# Phosphosite profiles after inducible DYRK1A knockdown in human U251 glioblastoma cells

Human U251 glioblastoma cells carrying a doxycycline-inducible hairpin against DYRK1A were sampled without induction or after 48 h or 72 h of doxycycline. Control cells carrying a scrambled hairpin received doxycycline for the same times. Phosphopeptides were enriched and measured to find signalling changes caused by genetic loss of the DYRK1A kinase.

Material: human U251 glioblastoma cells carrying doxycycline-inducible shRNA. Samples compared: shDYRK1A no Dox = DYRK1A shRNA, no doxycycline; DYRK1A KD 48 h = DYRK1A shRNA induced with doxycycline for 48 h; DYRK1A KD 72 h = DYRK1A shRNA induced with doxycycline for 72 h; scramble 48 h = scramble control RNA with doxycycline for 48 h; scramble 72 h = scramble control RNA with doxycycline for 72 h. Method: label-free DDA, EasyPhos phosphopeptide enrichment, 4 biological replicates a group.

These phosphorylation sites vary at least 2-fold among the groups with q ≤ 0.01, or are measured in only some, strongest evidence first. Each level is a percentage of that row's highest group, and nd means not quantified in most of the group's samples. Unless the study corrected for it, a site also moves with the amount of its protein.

TAF15 S226 [Q92804]  shDYRK1A no Dox = 100, DYRK1A KD 48 h = 82, DYRK1A KD 72 h = 3, scramble 48 h = 74, scramble 72 h = nd
SRSF1 Y202 [Q07955]  shDYRK1A no Dox = nd, DYRK1A KD 48 h = 1, DYRK1A KD 72 h = nd, scramble 48 h = 100, scramble 72 h = 68
PGM3 T62 [O95394]  shDYRK1A no Dox = 100, DYRK1A KD 48 h = nd, DYRK1A KD 72 h = nd, scramble 48 h = 2, scramble 72 h = 3
SLC4A7 S403 [Q9Y6M7]  shDYRK1A no Dox = 100, DYRK1A KD 48 h = 31, DYRK1A KD 72 h = 25, scramble 48 h = 83, scramble 72 h = 91
KTN1 S77 [Q86UP2]  shDYRK1A no Dox = 100, DYRK1A KD 48 h = 70, DYRK1A KD 72 h = 9, scramble 48 h = 94, scramble 72 h = 86
SLC4A10/SLC4A7 S238 [Q6U841]  shDYRK1A no Dox = 96, DYRK1A KD 48 h = 36, DYRK1A KD 72 h = 24, scramble 48 h = 73, scramble 72 h = 100
SVIL T852 [O95425]  shDYRK1A no Dox = 100, DYRK1A KD 48 h = 35, DYRK1A KD 72 h = 16, scramble 48 h = 54, scramble 72 h = 82
AKT1S1 S183 [Q96B36]  shDYRK1A no Dox = 96, DYRK1A KD 48 h = 36, DYRK1A KD 72 h = 20, scramble 48 h = 100, scramble 72 h = 71
GPR39 S396 [O43194]  shDYRK1A no Dox = 100, DYRK1A KD 48 h = 41, DYRK1A KD 72 h = 29, scramble 48 h = 46, scramble 72 h = 75
SLC6A6 S21 [P31641]  shDYRK1A no Dox = 100, DYRK1A KD 48 h = 40, DYRK1A KD 72 h = 47, scramble 48 h = 26, scramble 72 h = 54
SLC4A7 S84 [Q9Y6M7]  shDYRK1A no Dox = 100, DYRK1A KD 48 h = 43, DYRK1A KD 72 h = 35, scramble 48 h = 88, scramble 72 h = 92
MAP1A S2252 [P78559]  shDYRK1A no Dox = 89, DYRK1A KD 48 h = 51, DYRK1A KD 72 h = 27, scramble 48 h = 100, scramble 72 h = 74
CCDC6 S359 [Q16204]  shDYRK1A no Dox = 68, DYRK1A KD 48 h = 18, DYRK1A KD 72 h = 13, scramble 48 h = 100, scramble 72 h = 63
PRKCG/PRKCA T514 [P05129]  shDYRK1A no Dox = 100, DYRK1A KD 48 h = 50, DYRK1A KD 72 h = 23, scramble 48 h = 73, scramble 72 h = 86
FRMD4A S694 [Q9P2Q2]  shDYRK1A no Dox = 85, DYRK1A KD 48 h = 39, DYRK1A KD 72 h = 36, scramble 48 h = 62, scramble 72 h = 100
MAP1A S2256 [P78559]  shDYRK1A no Dox = 91, DYRK1A KD 48 h = 54, DYRK1A KD 72 h = 30, scramble 48 h = 100, scramble 72 h = 72
SSH3 S37 [Q8TE77]  shDYRK1A no Dox = 100, DYRK1A KD 48 h = 55, DYRK1A KD 72 h = 31, scramble 48 h = 51, scramble 72 h = 71
H1-10 S31 [Q92522]  shDYRK1A no Dox = 44, DYRK1A KD 48 h = 87, DYRK1A KD 72 h = 100, scramble 48 h = 43, scramble 72 h = 60
FNBP1 S299 [Q96RU3]  shDYRK1A no Dox = 78, DYRK1A KD 48 h = 52, DYRK1A KD 72 h = 38, scramble 48 h = 100, scramble 72 h = 84
PTTG2 S165 [Q9NZH5]  shDYRK1A no Dox = 61, DYRK1A KD 48 h = 80, DYRK1A KD 72 h = 100, scramble 48 h = 37, scramble 72 h = 64
GFAP S385 [P14136]  shDYRK1A no Dox = 100, DYRK1A KD 48 h = 41, DYRK1A KD 72 h = 20, scramble 48 h = 49, scramble 72 h = 52
MAP1A S2074 [P78559]  shDYRK1A no Dox = 97, DYRK1A KD 48 h = 78, DYRK1A KD 72 h = 32, scramble 48 h = 100, scramble 72 h = 82
FILIP1L T994 [Q4L180]  shDYRK1A no Dox = 84, DYRK1A KD 48 h = 28, DYRK1A KD 72 h = 39, scramble 48 h = 84, scramble 72 h = 100
WDR13 S70 and/or S74 [Q9H1Z4]  shDYRK1A no Dox = 100, DYRK1A KD 48 h = 56, DYRK1A KD 72 h = 37, scramble 48 h = 97, scramble 72 h = 92
CTNND1 T201 [O60716]  shDYRK1A no Dox = 100, DYRK1A KD 48 h = 58, DYRK1A KD 72 h = 22, scramble 48 h = 68, scramble 72 h = 76
DCLK1 S36 [O15075]  shDYRK1A no Dox = 99, DYRK1A KD 48 h = 57, DYRK1A KD 72 h = 38, scramble 48 h = 81, scramble 72 h = 100
CDKN1A S130 [P38936]  shDYRK1A no Dox = 62, DYRK1A KD 48 h = 70, DYRK1A KD 72 h = 100, scramble 48 h = 33, scramble 72 h = 58
DCLK1 S32 [O15075]  shDYRK1A no Dox = 99, DYRK1A KD 48 h = 58, DYRK1A KD 72 h = 41, scramble 48 h = 81, scramble 72 h = 100
H1-4/H1-3/H1-2 S36 [P10412]  shDYRK1A no Dox = 42, DYRK1A KD 48 h = 86, DYRK1A KD 72 h = 100, scramble 48 h = 41, scramble 72 h = 45
AKT1S1 T246 [Q96B36]  shDYRK1A no Dox = 100, DYRK1A KD 48 h = 58, DYRK1A KD 72 h = 42, scramble 48 h = 87, scramble 72 h = 88
SLC4A7 S242 [Q9Y6M7]  shDYRK1A no Dox = 100, DYRK1A KD 48 h = 35, DYRK1A KD 72 h = 33, scramble 48 h = 59, scramble 72 h = 90
CDC25B S375 [P30305]  shDYRK1A no Dox = 55, DYRK1A KD 48 h = 100, DYRK1A KD 72 h = 82, scramble 48 h = 33, scramble 72 h = 66
FAM117B S136 [Q6P1L5]  shDYRK1A no Dox = 92, DYRK1A KD 48 h = 39, DYRK1A KD 72 h = 34, scramble 48 h = 100, scramble 72 h = 89
MAP1A S1288 [P78559]  shDYRK1A no Dox = 81, DYRK1A KD 48 h = 55, DYRK1A KD 72 h = 29, scramble 48 h = 100, scramble 72 h = 88
FAM117B S10 [Q6P1L5]  shDYRK1A no Dox = 97, DYRK1A KD 48 h = 58, DYRK1A KD 72 h = 37, scramble 48 h = 93, scramble 72 h = 100
TICRR S923 [Q7Z2Z1]  shDYRK1A no Dox = 66, DYRK1A KD 48 h = 77, DYRK1A KD 72 h = 100, scramble 48 h = 39, scramble 72 h = 78
RB1 S612 [P06400]  shDYRK1A no Dox = 73, DYRK1A KD 48 h = 84, DYRK1A KD 72 h = 100, scramble 48 h = 34, scramble 72 h = 61
PTPN13 S969 [Q12923]  shDYRK1A no Dox = 100, DYRK1A KD 48 h = 52, DYRK1A KD 72 h = 33, scramble 48 h = 71, scramble 72 h = 76
SLC12A2 S940 [P55011]  shDYRK1A no Dox = 58, DYRK1A KD 48 h = 60, DYRK1A KD 72 h = 100, scramble 48 h = 35, scramble 72 h = 54
GOLIM4 S538 [O00461]  shDYRK1A no Dox = 52, DYRK1A KD 48 h = 69, DYRK1A KD 72 h = 45, scramble 48 h = 100, scramble 72 h = 65
GOLM2 S328 [Q6P4E1]  shDYRK1A no Dox = 63, DYRK1A KD 48 h = 53, DYRK1A KD 72 h = 40, scramble 48 h = 100, scramble 72 h = 93
SPTBN1 T2187 [Q01082]  shDYRK1A no Dox = 97, DYRK1A KD 48 h = 59, DYRK1A KD 72 h = 34, scramble 48 h = 78, scramble 72 h = 100
AFDN T1330 [P55196]  shDYRK1A no Dox = 100, DYRK1A KD 48 h = 61, DYRK1A KD 72 h = 39, scramble 48 h = 89, scramble 72 h = 98
CLSPN S1156 [Q9HAW4]  shDYRK1A no Dox = 71, DYRK1A KD 48 h = 83, DYRK1A KD 72 h = 100, scramble 48 h = 39, scramble 72 h = 63
TBC1D2B S957 [Q9UPU7]  shDYRK1A no Dox = 74, DYRK1A KD 48 h = 46, DYRK1A KD 72 h = 40, scramble 48 h = 100, scramble 72 h = 68
TRIO S2455 [O75962]  shDYRK1A no Dox = 92, DYRK1A KD 48 h = 52, DYRK1A KD 72 h = 50, scramble 48 h = 95, scramble 72 h = 100
SP2 S78 [Q02086]  shDYRK1A no Dox = 69, DYRK1A KD 48 h = 84, DYRK1A KD 72 h = 100, scramble 48 h = 42, scramble 72 h = 65
SGO1 S256 [Q5FBB7]  shDYRK1A no Dox = 52, DYRK1A KD 48 h = 85, DYRK1A KD 72 h = 100, scramble 48 h = 43, scramble 72 h = 58
RB1 S807 [P06400]  shDYRK1A no Dox = 57, DYRK1A KD 48 h = 73, DYRK1A KD 72 h = 100, scramble 48 h = 42, scramble 72 h = 57
CDC25B S353 [P30305]  shDYRK1A no Dox = 53, DYRK1A KD 48 h = 81, DYRK1A KD 72 h = 100, scramble 48 h = 43, scramble 72 h = 55
NDRG1 S362 [Q92597]  shDYRK1A no Dox = 100, DYRK1A KD 48 h = 47, DYRK1A KD 72 h = 43, scramble 48 h = 62, scramble 72 h = 76
DNAJA2 S394 and/or S395 [O60884]  shDYRK1A no Dox = 34, DYRK1A KD 48 h = 50, DYRK1A KD 72 h = 100, scramble 48 h = 61, scramble 72 h = 39
TRIO S2508 [O75962]  shDYRK1A no Dox = 97, DYRK1A KD 48 h = 64, DYRK1A KD 72 h = 47, scramble 48 h = 88, scramble 72 h = 100
NPY1R S368 [P25929]  shDYRK1A no Dox = 88, DYRK1A KD 48 h = 91, DYRK1A KD 72 h = 100, scramble 48 h = 59, scramble 72 h = 45
TSC22D4 S62 [Q9Y3Q8]  shDYRK1A no Dox = 88, DYRK1A KD 48 h = 59, DYRK1A KD 72 h = 42, scramble 48 h = 100, scramble 72 h = 98
RB1 S811 [P06400]  shDYRK1A no Dox = 57, DYRK1A KD 48 h = 74, DYRK1A KD 72 h = 100, scramble 48 h = 44, scramble 72 h = 57
USP22 S237 [Q9UPT9]  shDYRK1A no Dox = 46, DYRK1A KD 48 h = 78, DYRK1A KD 72 h = 100, scramble 48 h = 59, scramble 72 h = 76
CCDC6 S240 [Q16204]  shDYRK1A no Dox = 83, DYRK1A KD 48 h = 60, DYRK1A KD 72 h = 47, scramble 48 h = 100, scramble 72 h = 94
SEC16A S331 [O15027]  shDYRK1A no Dox = 100, DYRK1A KD 48 h = 47, DYRK1A KD 72 h = 39, scramble 48 h = 68, scramble 72 h = 76
ZNF609 S1313 [O15014]  shDYRK1A no Dox = 68, DYRK1A KD 48 h = 54, DYRK1A KD 72 h = 45, scramble 48 h = 100, scramble 72 h = 66
MAP1A S1675 [P78559]  shDYRK1A no Dox = 79, DYRK1A KD 48 h = 66, DYRK1A KD 72 h = 43, scramble 48 h = 100, scramble 72 h = 74
TSC22D4 S165 [Q9Y3Q8]  shDYRK1A no Dox = 81, DYRK1A KD 48 h = 66, DYRK1A KD 72 h = 42, scramble 48 h = 100, scramble 72 h = 84
NDRG1 T366 [Q92597]  shDYRK1A no Dox = 100, DYRK1A KD 48 h = 47, DYRK1A KD 72 h = 50, scramble 48 h = 60, scramble 72 h = 76
FAM65B S21 [F5GX51]  shDYRK1A no Dox = 100, DYRK1A KD 48 h = 48, DYRK1A KD 72 h = 63, scramble 48 h = 42, scramble 72 h = 62
OSMR T828 [Q99650]  shDYRK1A no Dox = 87, DYRK1A KD 48 h = 39, DYRK1A KD 72 h = 38, scramble 48 h = 100, scramble 72 h = 97
ATRIP S239 [Q8WXE1]  shDYRK1A no Dox = 62, DYRK1A KD 48 h = 100, DYRK1A KD 72 h = 99, scramble 48 h = 46, scramble 72 h = 60
CTNND1 T98 [O60716]  shDYRK1A no Dox = 100, DYRK1A KD 48 h = 61, DYRK1A KD 72 h = 38, scramble 48 h = 47, scramble 72 h = 98
GOLM2 S366 [Q6P4E1]  shDYRK1A no Dox = 68, DYRK1A KD 48 h = 59, DYRK1A KD 72 h = 41, scramble 48 h = 100, scramble 72 h = 76
LARP6 S58 [Q9BRS8]  shDYRK1A no Dox = 100, DYRK1A KD 48 h = 39, DYRK1A KD 72 h = 76, scramble 48 h = 85, scramble 72 h = 67
AFDN S1501 [P55196]  shDYRK1A no Dox = 99, DYRK1A KD 48 h = 68, DYRK1A KD 72 h = 38, scramble 48 h = 80, scramble 72 h = 100
ACIN1 S714 [Q9UKV3]  shDYRK1A no Dox = 97, DYRK1A KD 48 h = 58, DYRK1A KD 72 h = 44, scramble 48 h = 100, scramble 72 h = 78
POLA2 T130 [Q14181]  shDYRK1A no Dox = 65, DYRK1A KD 48 h = 100, DYRK1A KD 72 h = 77, scramble 48 h = 45, scramble 72 h = 60
CGNL1 S198 [Q0VF96]  shDYRK1A no Dox = 100, DYRK1A KD 48 h = 46, DYRK1A KD 72 h = 80, scramble 48 h = 66, scramble 72 h = 90
CDC20 T106 [Q12834]  shDYRK1A no Dox = 59, DYRK1A KD 48 h = 100, DYRK1A KD 72 h = 92, scramble 48 h = 45, scramble 72 h = 68
PPP2R5D S573 [Q14738]  shDYRK1A no Dox = 100, DYRK1A KD 48 h = 85, DYRK1A KD 72 h = 40, scramble 48 h = 64, scramble 72 h = 73
PRUNE2 S1842 [Q8WUY3]  shDYRK1A no Dox = 100, DYRK1A KD 48 h = 48, DYRK1A KD 72 h = 55, scramble 48 h = 59, scramble 72 h = 95
RB1 T821 [P06400]  shDYRK1A no Dox = 64, DYRK1A KD 48 h = 87, DYRK1A KD 72 h = 100, scramble 48 h = 49, scramble 72 h = 60
PITPNM2 S644 [Q9BZ72]  shDYRK1A no Dox = 72, DYRK1A KD 48 h = 48, DYRK1A KD 72 h = 47, scramble 48 h = 100, scramble 72 h = 89
FANCD2 T1426 [Q9BXW9]  shDYRK1A no Dox = 47, DYRK1A KD 48 h = 81, DYRK1A KD 72 h = 100, scramble 48 h = 54, scramble 72 h = 44
MAP1A S644 [P78559]  shDYRK1A no Dox = 88, DYRK1A KD 48 h = 57, DYRK1A KD 72 h = 45, scramble 48 h = 100, scramble 72 h = 87
RB1 T601 [P06400]  shDYRK1A no Dox = 62, DYRK1A KD 48 h = 89, DYRK1A KD 72 h = 100, scramble 48 h = 40, scramble 72 h = 58
INCENP S263 [Q9NQS7]  shDYRK1A no Dox = 71, DYRK1A KD 48 h = 94, DYRK1A KD 72 h = 100, scramble 48 h = 49, scramble 72 h = 68
HNRNPA2B1 S259 [P22626]  shDYRK1A no Dox = 52, DYRK1A KD 48 h = 100, DYRK1A KD 72 h = 68, scramble 48 h = 55, scramble 72 h = 41
MAP1A S319 and/or S322 [P78559]  shDYRK1A no Dox = 100, DYRK1A KD 48 h = 61, DYRK1A KD 72 h = 44, scramble 48 h = 95, scramble 72 h = 99
TRIP12 S100 [Q14669]  shDYRK1A no Dox = 48, DYRK1A KD 48 h = 100, DYRK1A KD 72 h = 88, scramble 48 h = 55, scramble 72 h = 56
CGNL1 S202 [Q0VF96]  shDYRK1A no Dox = 100, DYRK1A KD 48 h = 46, DYRK1A KD 72 h = 80, scramble 48 h = 66, scramble 72 h = 90
EEPD1 S200 and/or S204 and/or T207 [Q7L9B9]  shDYRK1A no Dox = 88, DYRK1A KD 48 h = 67, DYRK1A KD 72 h = 43, scramble 48 h = 100, scramble 72 h = 94
PKP2 S251 [Q99959]  shDYRK1A no Dox = 100, DYRK1A KD 48 h = 47, DYRK1A KD 72 h = 42, scramble 48 h = 54, scramble 72 h = 71
MAP1A S1776 [P78559]  shDYRK1A no Dox = 100, DYRK1A KD 48 h = 52, DYRK1A KD 72 h = 48, scramble 48 h = 84, scramble 72 h = 81
MORC2 S725 and/or S730 [Q9Y6X9]  shDYRK1A no Dox = 66, DYRK1A KD 48 h = 74, DYRK1A KD 72 h = 100, scramble 48 h = 45, scramble 72 h = 70
NASP S421 [P49321]  shDYRK1A no Dox = 47, DYRK1A KD 48 h = 90, DYRK1A KD 72 h = 100, scramble 48 h = 60, scramble 72 h = 64
TRIO S2459 [O75962]  shDYRK1A no Dox = 92, DYRK1A KD 48 h = 51, DYRK1A KD 72 h = 50, scramble 48 h = 100, scramble 72 h = 95
FNBP1 S296 [Q96RU3]  shDYRK1A no Dox = 83, DYRK1A KD 48 h = 55, DYRK1A KD 72 h = 44, scramble 48 h = 100, scramble 72 h = 89
NR2C2 S46 [P49116]  shDYRK1A no Dox = 52, DYRK1A KD 48 h = 88, DYRK1A KD 72 h = 100, scramble 48 h = 45, scramble 72 h = 67
MAP1A S1600 [P78559]  shDYRK1A no Dox = 80, DYRK1A KD 48 h = 69, DYRK1A KD 72 h = 47, scramble 48 h = 100, scramble 72 h = 71
TOP2A S1377 [P11388]  shDYRK1A no Dox = 59, DYRK1A KD 48 h = 88, DYRK1A KD 72 h = 100, scramble 48 h = 50, scramble 72 h = 67
SOX5 S370 [P35711]  shDYRK1A no Dox = 100, DYRK1A KD 48 h = 48, DYRK1A KD 72 h = 61, scramble 48 h = 74, scramble 72 h = 74
NFATC2IP S369 [Q8NCF5]  shDYRK1A no Dox = 64, DYRK1A KD 48 h = 100, DYRK1A KD 72 h = 91, scramble 48 h = 50, scramble 72 h = 55
TANC1 S63 [Q9C0D5]  shDYRK1A no Dox = 100, DYRK1A KD 48 h = 72, DYRK1A KD 72 h = 50, scramble 48 h = 92, scramble 72 h = 93
MAP7D1 S254 [Q3KQU3]  shDYRK1A no Dox = 98, DYRK1A KD 48 h = 62, DYRK1A KD 72 h = 49, scramble 48 h = 71, scramble 72 h = 100
ITPRID2 S466 [P28290]  shDYRK1A no Dox = 93, DYRK1A KD 48 h = 90, DYRK1A KD 72 h = 100, scramble 48 h = 50, scramble 72 h = 72

Sites on the bicarbonate transporter SLC4A7, kinectin, supervillin, AKT1S1 and GFAP are lower after induction of the DYRK1A hairpin than in both uninduced and scramble cells. Phosphosites on linker histones H1 and CDKN1A S130 are highest at 72 h of knockdown, in line with the raised CDK activity the study reports. The scramble-control cells are a separately transduced population, so some differences between the two lines may not relate to DYRK1A.